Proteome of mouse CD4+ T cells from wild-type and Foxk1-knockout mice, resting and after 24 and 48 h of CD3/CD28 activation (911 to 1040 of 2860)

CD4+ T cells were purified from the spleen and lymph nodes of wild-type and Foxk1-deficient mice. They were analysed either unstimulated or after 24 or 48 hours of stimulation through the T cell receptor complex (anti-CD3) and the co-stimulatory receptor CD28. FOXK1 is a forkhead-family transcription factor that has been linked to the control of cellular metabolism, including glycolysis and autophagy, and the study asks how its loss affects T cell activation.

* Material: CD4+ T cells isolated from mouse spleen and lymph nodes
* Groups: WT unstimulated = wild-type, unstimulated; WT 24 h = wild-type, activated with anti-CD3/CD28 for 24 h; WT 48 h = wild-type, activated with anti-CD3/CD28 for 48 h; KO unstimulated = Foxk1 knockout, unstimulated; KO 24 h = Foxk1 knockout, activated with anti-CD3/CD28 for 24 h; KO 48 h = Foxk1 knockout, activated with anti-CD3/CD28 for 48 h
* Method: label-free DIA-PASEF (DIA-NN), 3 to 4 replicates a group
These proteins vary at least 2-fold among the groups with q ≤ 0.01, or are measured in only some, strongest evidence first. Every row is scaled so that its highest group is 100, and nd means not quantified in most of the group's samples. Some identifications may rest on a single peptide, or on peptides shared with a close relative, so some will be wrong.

* Eif2b4  WT unstimulated = 42, WT 24 h = 73, WT 48 h = 100, KO unstimulated = 37, KO 24 h = 65, KO 48 h = 85
* Utp20  WT unstimulated = 45, WT 24 h = 90, WT 48 h = 100, KO unstimulated = 47, KO 24 h = 78, KO 48 h = 94
* Slc3a2  WT unstimulated = 41, WT 24 h = 92, WT 48 h = 100, KO unstimulated = 37, KO 24 h = 80, KO 48 h = 86
* Smarcc2  WT unstimulated = 96, WT 24 h = 56, WT 48 h = 38, KO unstimulated = 100, KO 24 h = 59, KO 48 h = 41
* Crat  WT unstimulated = 51, WT 24 h = 32, WT 48 h = 20, KO unstimulated = 100, KO 24 h = 57, KO 48 h = 32
* Q922M7 (Ashwin)  WT unstimulated = 24, WT 24 h = 83, WT 48 h = 82, KO unstimulated = 61, KO 24 h = 100, KO 48 h = 88
* Cebpz  WT unstimulated = 43, WT 24 h = 74, WT 48 h = 100, KO unstimulated = 42, KO 24 h = 77, KO 48 h = 97
* H2ac4/H2ac6/H2ac7/…  WT unstimulated = 76, WT 24 h = 39, WT 48 h = 30, KO unstimulated = 100, KO 24 h = 54, KO 48 h = 29
* Ncdn  WT unstimulated = 33, WT 24 h = 75, WT 48 h = 100, KO unstimulated = 41, KO 24 h = 73, KO 48 h = 95
* Slc7a6os  WT unstimulated = 35, WT 24 h = 69, WT 48 h = 100, KO unstimulated = 27, KO 24 h = 64, KO 48 h = 95
* Mphosph10  WT unstimulated = 43, WT 24 h = 85, WT 48 h = 100, KO unstimulated = 42, KO 24 h = 82, KO 48 h = 100
* Cavin2  WT unstimulated = 83, WT 24 h = 25, WT 48 h = nd, KO unstimulated = 100, KO 24 h = 43, KO 48 h = nd
* Adss2  WT unstimulated = 38, WT 24 h = 92, WT 48 h = 83, KO unstimulated = 38, KO 24 h = 100, KO 48 h = 96
* Bysl  WT unstimulated = 43, WT 24 h = 92, WT 48 h = 100, KO unstimulated = 44, KO 24 h = 81, KO 48 h = 95
* Rps15a  WT unstimulated = 33, WT 24 h = 74, WT 48 h = 86, KO unstimulated = 35, KO 24 h = 76, KO 48 h = 100
* Col1a2  WT unstimulated = 80, WT 24 h = 32, WT 48 h = 12, KO unstimulated = 100, KO 24 h = 49, KO 48 h = 17
* Rps3  WT unstimulated = 49, WT 24 h = 91, WT 48 h = 100, KO unstimulated = 45, KO 24 h = 80, KO 48 h = 94
* Rangap1  WT unstimulated = 47, WT 24 h = 72, WT 48 h = 100, KO unstimulated = 42, KO 24 h = 54, KO 48 h = 100
* Egr2  WT unstimulated = 23, WT 24 h = 86, WT 48 h = 91, KO unstimulated = 38, KO 24 h = 60, KO 48 h = 100
* Med31  WT unstimulated = 25, WT 24 h = 78, WT 48 h = 100, KO unstimulated = 48, KO 24 h = 86, KO 48 h = 100
* Eif2b3  WT unstimulated = 43, WT 24 h = 83, WT 48 h = 100, KO unstimulated = 39, KO 24 h = 65, KO 48 h = 95
* Ppp1r18  WT unstimulated = 100, WT 24 h = 61, WT 48 h = 48, KO unstimulated = 77, KO 24 h = 53, KO 48 h = 46
* Slc49a4  WT unstimulated = 67, WT 24 h = 18, WT 48 h = nd, KO unstimulated = 100, KO 24 h = 40, KO 48 h = 25
* Klhl36  WT unstimulated = 100, WT 24 h = 45, WT 48 h = 22, KO unstimulated = 92, KO 24 h = 52, KO 48 h = 28
* Traf4  WT unstimulated = 23, WT 24 h = 98, WT 48 h = 91, KO unstimulated = 38, KO 24 h = 100, KO 48 h = 98
* Abr  WT unstimulated = 94, WT 24 h = 54, WT 48 h = 19, KO unstimulated = 100, KO 24 h = 60, KO 48 h = 30
* Hspa9  WT unstimulated = 42, WT 24 h = 74, WT 48 h = 100, KO unstimulated = 43, KO 24 h = 63, KO 48 h = 91
* Sell  WT unstimulated = 100, WT 24 h = 53, WT 48 h = 26, KO unstimulated = 88, KO 24 h = 77, KO 48 h = 58
* Atxn2l  WT unstimulated = 41, WT 24 h = 70, WT 48 h = 100, KO unstimulated = 38, KO 24 h = 62, KO 48 h = 85
* Rpl3  WT unstimulated = 42, WT 24 h = 81, WT 48 h = 99, KO unstimulated = 36, KO 24 h = 62, KO 48 h = 100
* Clec2d  WT unstimulated = 91, WT 24 h = 36, WT 48 h = 25, KO unstimulated = 100, KO 24 h = 46, KO 48 h = 25
* Rpl9  WT unstimulated = 40, WT 24 h = 100, WT 48 h = 94, KO unstimulated = 35, KO 24 h = 78, KO 48 h = 82
* Cyria  WT unstimulated = 62, WT 24 h = 43, WT 48 h = 21, KO unstimulated = 100, KO 24 h = 36, KO 48 h = 16
* Stard4  WT unstimulated = 19, WT 24 h = 77, WT 48 h = 100, KO unstimulated = 34, KO 24 h = 70, KO 48 h = 87
* Cks2  WT unstimulated = nd, WT 24 h = 39, WT 48 h = 100, KO unstimulated = nd, KO 24 h = 16, KO 48 h = 64
* Ctss  WT unstimulated = 100, WT 24 h = 70, WT 48 h = 26, KO unstimulated = 90, KO 24 h = 70, KO 48 h = 40
* Ecpas  WT unstimulated = 41, WT 24 h = 71, WT 48 h = 99, KO unstimulated = 43, KO 24 h = 69, KO 48 h = 100
* Nfkb1  WT unstimulated = 48, WT 24 h = 97, WT 48 h = 100, KO unstimulated = 41, KO 24 h = 85, KO 48 h = 93
* Filip1  WT unstimulated = 32, WT 24 h = 45, WT 48 h = 63, KO unstimulated = 34, KO 24 h = 88, KO 48 h = 100
* Eif3i  WT unstimulated = 51, WT 24 h = 96, WT 48 h = 99, KO unstimulated = 42, KO 24 h = 87, KO 48 h = 100
* St6galnac4  WT unstimulated = 22, WT 24 h = 59, WT 48 h = 100, KO unstimulated = nd, KO 24 h = 61, KO 48 h = 91
* Ptbp3  WT unstimulated = 100, WT 24 h = 71, WT 48 h = 44, KO unstimulated = 94, KO 24 h = 61, KO 48 h = 42
* Arsa  WT unstimulated = 77, WT 24 h = 49, WT 48 h = 25, KO unstimulated = 100, KO 24 h = 51, KO 48 h = 28
* Aars1  WT unstimulated = 46, WT 24 h = 93, WT 48 h = 100, KO unstimulated = 42, KO 24 h = 80, KO 48 h = 95
* Ltn1  WT unstimulated = 46, WT 24 h = 69, WT 48 h = 99, KO unstimulated = 38, KO 24 h = 66, KO 48 h = 100
* Kif20b  WT unstimulated = 34, WT 24 h = 54, WT 48 h = 99, KO unstimulated = 38, KO 24 h = 51, KO 48 h = 100
* Mrps18a  WT unstimulated = 29, WT 24 h = 47, WT 48 h = 93, KO unstimulated = 36, KO 24 h = 37, KO 48 h = 100
* Cisd3  WT unstimulated = 100, WT 24 h = 51, WT 48 h = nd, KO unstimulated = 97, KO 24 h = 42, KO 48 h = 21
* Pdpr  WT unstimulated = 80, WT 24 h = 62, WT 48 h = 33, KO unstimulated = 100, KO 24 h = 86, KO 48 h = 51
* P2rx7  WT unstimulated = 100, WT 24 h = 37, WT 48 h = 26, KO unstimulated = 93, KO 24 h = 39, KO 48 h = 34
* Alox12  WT unstimulated = 53, WT 24 h = 18, WT 48 h = nd, KO unstimulated = 100, KO 24 h = 22, KO 48 h = nd
* Eprs1  WT unstimulated = 47, WT 24 h = 78, WT 48 h = 100, KO unstimulated = 41, KO 24 h = 68, KO 48 h = 88
* Ttc39b  WT unstimulated = 33, WT 24 h = 100, WT 48 h = 80, KO unstimulated = 51, KO 24 h = 92, KO 48 h = 96
* Cd3g  WT unstimulated = 100, WT 24 h = 47, WT 48 h = 37, KO unstimulated = 91, KO 24 h = 54, KO 48 h = 42
* Tspan31  WT unstimulated = 27, WT 24 h = 43, WT 48 h = 100, KO unstimulated = 26, KO 24 h = 32, KO 48 h = 77
* Anpep  WT unstimulated = 79, WT 24 h = 26, WT 48 h = nd, KO unstimulated = 100, KO 24 h = 38, KO 48 h = 24
* Rps3a  WT unstimulated = 45, WT 24 h = 88, WT 48 h = 100, KO unstimulated = 38, KO 24 h = 67, KO 48 h = 91
* Mrps34  WT unstimulated = 39, WT 24 h = 71, WT 48 h = 100, KO unstimulated = 46, KO 24 h = 65, KO 48 h = 86
* Gpatch4  WT unstimulated = 32, WT 24 h = 72, WT 48 h = 100, KO unstimulated = 36, KO 24 h = 63, KO 48 h = 75
* Kif22  WT unstimulated = 25, WT 24 h = 55, WT 48 h = 89, KO unstimulated = 33, KO 24 h = 38, KO 48 h = 100
* Aarsd1  WT unstimulated = 43, WT 24 h = 100, WT 48 h = 89, KO unstimulated = 39, KO 24 h = 90, KO 48 h = 94
* Pptc7  WT unstimulated = 100, WT 24 h = 72, WT 48 h = 33, KO unstimulated = 88, KO 24 h = 61, KO 48 h = 46
* Plek  WT unstimulated = 73, WT 24 h = 30, WT 48 h = 67, KO unstimulated = 100, KO 24 h = 38, KO 48 h = 63
* Cd1d1  WT unstimulated = 80, WT 24 h = 50, WT 48 h = 25, KO unstimulated = 100, KO 24 h = 60, KO 48 h = 26
* Polr1h  WT unstimulated = 23, WT 24 h = 53, WT 48 h = 100, KO unstimulated = 29, KO 24 h = 41, KO 48 h = 95
* Sgcb  WT unstimulated = 62, WT 24 h = 18, WT 48 h = 12, KO unstimulated = 100, KO 24 h = 25, KO 48 h = 14
* Sec31b  WT unstimulated = 43, WT 24 h = 48, WT 48 h = 23, KO unstimulated = 100, KO 24 h = 48, KO 48 h = 29
* Yars2  WT unstimulated = 47, WT 24 h = 71, WT 48 h = 100, KO unstimulated = 43, KO 24 h = 65, KO 48 h = 88
* Trap1  WT unstimulated = 44, WT 24 h = 81, WT 48 h = 83, KO unstimulated = 40, KO 24 h = 79, KO 48 h = 100
* Mars1  WT unstimulated = 48, WT 24 h = 86, WT 48 h = 100, KO unstimulated = 44, KO 24 h = 76, KO 48 h = 93
* Nefh  WT unstimulated = 35, WT 24 h = 95, WT 48 h = 80, KO unstimulated = 34, KO 24 h = 100, KO 48 h = 78
* Ear2  WT unstimulated = 44, WT 24 h = nd, WT 48 h = nd, KO unstimulated = 100, KO 24 h = 8, KO 48 h = nd
* Gfod1  WT unstimulated = nd, WT 24 h = 100, WT 48 h = 86, KO unstimulated = 18, KO 24 h = 98, KO 48 h = 83
* Otud5  WT unstimulated = 21, WT 24 h = 51, WT 48 h = 85, KO unstimulated = 27, KO 24 h = 61, KO 48 h = 100
* Fech  WT unstimulated = 83, WT 24 h = 54, WT 48 h = 31, KO unstimulated = 100, KO 24 h = 73, KO 48 h = 34
* Ddx17  WT unstimulated = 100, WT 24 h = 66, WT 48 h = 46, KO unstimulated = 91, KO 24 h = 61, KO 48 h = 48
* Ugdh  WT unstimulated = 40, WT 24 h = 67, WT 48 h = 100, KO unstimulated = 39, KO 24 h = 64, KO 48 h = 82
* H2-DMb1  WT unstimulated = 63, WT 24 h = 28, WT 48 h = 28, KO unstimulated = 100, KO 24 h = 39, KO 48 h = 22
* Eef1d  WT unstimulated = 35, WT 24 h = 92, WT 48 h = 97, KO unstimulated = 36, KO 24 h = 81, KO 48 h = 100
* Apmap  WT unstimulated = 94, WT 24 h = 48, WT 48 h = 29, KO unstimulated = 100, KO 24 h = 48, KO 48 h = 29
* Lancl1  WT unstimulated = 88, WT 24 h = 62, WT 48 h = 34, KO unstimulated = 100, KO 24 h = 69, KO 48 h = 49
* Hnrnpul2  WT unstimulated = 100, WT 24 h = 53, WT 48 h = 41, KO unstimulated = 92, KO 24 h = 55, KO 48 h = 43
* Gramd2b  WT unstimulated = 100, WT 24 h = 78, WT 48 h = 32, KO unstimulated = 90, KO 24 h = 87, KO 48 h = 46
* Gcat  WT unstimulated = 44, WT 24 h = 51, WT 48 h = 100, KO unstimulated = 38, KO 24 h = 31, KO 48 h = 63
* Slc25a11  WT unstimulated = 85, WT 24 h = 61, WT 48 h = 30, KO unstimulated = 100, KO 24 h = 74, KO 48 h = 42
* Fen1  WT unstimulated = 49, WT 24 h = 70, WT 48 h = 100, KO unstimulated = 40, KO 24 h = 62, KO 48 h = 97
* Pcif1  WT unstimulated = 100, WT 24 h = 57, WT 48 h = 35, KO unstimulated = 88, KO 24 h = 68, KO 48 h = 36
* Nudt14  WT unstimulated = 91, WT 24 h = 61, WT 48 h = 34, KO unstimulated = 100, KO 24 h = 69, KO 48 h = 40
* Birc5  WT unstimulated = nd, WT 24 h = 30, WT 48 h = 100, KO unstimulated = nd, KO 24 h = 20, KO 48 h = 97
* Prr14  WT unstimulated = 100, WT 24 h = 42, WT 48 h = 27, KO unstimulated = 91, KO 24 h = 47, KO 48 h = 29
* Pdcd4  WT unstimulated = 96, WT 24 h = 25, WT 48 h = 26, KO unstimulated = 100, KO 24 h = 29, KO 48 h = 27
* Prmt7  WT unstimulated = 36, WT 24 h = 67, WT 48 h = 100, KO unstimulated = 31, KO 24 h = 62, KO 48 h = 74
* Noc2l  WT unstimulated = 40, WT 24 h = 78, WT 48 h = 97, KO unstimulated = 39, KO 24 h = 74, KO 48 h = 100
* Calcoco1  WT unstimulated = 30, WT 24 h = 50, WT 48 h = 46, KO unstimulated = 39, KO 24 h = 100, KO 48 h = 69
* Dnmt3b  WT unstimulated = 20, WT 24 h = 44, WT 48 h = 81, KO unstimulated = nd, KO 24 h = 43, KO 48 h = 100
* Rps12  WT unstimulated = 42, WT 24 h = 74, WT 48 h = 100, KO unstimulated = 35, KO 24 h = 50, KO 48 h = 98
* Prkacb  WT unstimulated = 99, WT 24 h = 68, WT 48 h = 43, KO unstimulated = 100, KO 24 h = 77, KO 48 h = 51
* Mmrn1  WT unstimulated = 91, WT 24 h = 32, WT 48 h = nd, KO unstimulated = 100, KO 24 h = 43, KO 48 h = 27
* Ivns1abp  WT unstimulated = 40, WT 24 h = 84, WT 48 h = 100, KO unstimulated = 35, KO 24 h = 61, KO 48 h = 85
* Aen  WT unstimulated = 26, WT 24 h = 63, WT 48 h = 100, KO unstimulated = 44, KO 24 h = 68, KO 48 h = 96
* Sptbn2  WT unstimulated = 93, WT 24 h = 25, WT 48 h = 28, KO unstimulated = 100, KO 24 h = 42, KO 48 h = 28
* Ipo4  WT unstimulated = 43, WT 24 h = 95, WT 48 h = 100, KO unstimulated = 40, KO 24 h = 80, KO 48 h = 83
* Gabbr1  WT unstimulated = 96, WT 24 h = 67, WT 48 h = 28, KO unstimulated = 100, KO 24 h = 68, KO 48 h = 13
* Myc  WT unstimulated = 32, WT 24 h = 87, WT 48 h = 90, KO unstimulated = 52, KO 24 h = 84, KO 48 h = 100
* Urm1  WT unstimulated = 33, WT 24 h = 52, WT 48 h = 83, KO unstimulated = 22, KO 24 h = 68, KO 48 h = 100
* Klc4  WT unstimulated = 92, WT 24 h = 56, WT 48 h = 36, KO unstimulated = 100, KO 24 h = 86, KO 48 h = 49
* Mrpl22  WT unstimulated = 41, WT 24 h = 64, WT 48 h = 95, KO unstimulated = 41, KO 24 h = 63, KO 48 h = 100
* Eif5a  WT unstimulated = 33, WT 24 h = 72, WT 48 h = 100, KO unstimulated = 30, KO 24 h = 67, KO 48 h = 90
* Rsl24d1  WT unstimulated = 34, WT 24 h = 71, WT 48 h = 100, KO unstimulated = 38, KO 24 h = 71, KO 48 h = 94
* Pprc1  WT unstimulated = 23, WT 24 h = 85, WT 48 h = 98, KO unstimulated = 28, KO 24 h = 98, KO 48 h = 100
* Diaph3  WT unstimulated = nd, WT 24 h = 58, WT 48 h = 100, KO unstimulated = nd, KO 24 h = 36, KO 48 h = 99
* Dhrs7  WT unstimulated = 100, WT 24 h = 55, WT 48 h = 23, KO unstimulated = 89, KO 24 h = 61, KO 48 h = 36
* Mrpl15  WT unstimulated = 42, WT 24 h = 75, WT 48 h = 100, KO unstimulated = 46, KO 24 h = 71, KO 48 h = 96
* Ngdn  WT unstimulated = 50, WT 24 h = 73, WT 48 h = 100, KO unstimulated = 41, KO 24 h = 69, KO 48 h = 90
* Cotl1  WT unstimulated = 95, WT 24 h = 77, WT 48 h = 31, KO unstimulated = 100, KO 24 h = 84, KO 48 h = 40
* Rps19  WT unstimulated = 39, WT 24 h = 75, WT 48 h = 98, KO unstimulated = 40, KO 24 h = 74, KO 48 h = 100
* Ddx54  WT unstimulated = 47, WT 24 h = 95, WT 48 h = 100, KO unstimulated = 50, KO 24 h = 86, KO 48 h = 99
* Mrps17  WT unstimulated = 17, WT 24 h = 60, WT 48 h = 75, KO unstimulated = nd, KO 24 h = 70, KO 48 h = 100
* Tspan13  WT unstimulated = 50, WT 24 h = 54, WT 48 h = 100, KO unstimulated = 39, KO 24 h = 34, KO 48 h = 93
* Cdkn1a  WT unstimulated = nd, WT 24 h = 20, WT 48 h = 100, KO unstimulated = nd, KO 24 h = nd, KO 48 h = 74
* Card6  WT unstimulated = 100, WT 24 h = 45, WT 48 h = 27, KO unstimulated = 93, KO 24 h = 49, KO 48 h = 57
* Dph6  WT unstimulated = 46, WT 24 h = 100, WT 48 h = 88, KO unstimulated = 36, KO 24 h = 98, KO 48 h = 85
* Abca7  WT unstimulated = 85, WT 24 h = 59, WT 48 h = 23, KO unstimulated = 100, KO 24 h = 66, KO 48 h = 34
* Sun1  WT unstimulated = 79, WT 24 h = 43, WT 48 h = 39, KO unstimulated = 100, KO 24 h = 48, KO 48 h = 35
* Acsl1  WT unstimulated = 47, WT 24 h = 42, WT 48 h = 29, KO unstimulated = 100, KO 24 h = 58, KO 48 h = 32
* Il6st  WT unstimulated = 84, WT 24 h = 50, WT 48 h = 24, KO unstimulated = 100, KO 24 h = 61, KO 48 h = 25
* Gimap3  WT unstimulated = 100, WT 24 h = 54, WT 48 h = 27, KO unstimulated = 84, KO 24 h = 56, KO 48 h = 28
* Slc6a6  WT unstimulated = 24, WT 24 h = 80, WT 48 h = 87, KO unstimulated = 26, KO 24 h = 72, KO 48 h = 100
* Dzip3  WT unstimulated = nd, WT 24 h = 59, WT 48 h = 17, KO unstimulated = nd, KO 24 h = 100, KO 48 h = 24
* Dffb  WT unstimulated = 100, WT 24 h = 63, WT 48 h = 35, KO unstimulated = 99, KO 24 h = 77, KO 48 h = 43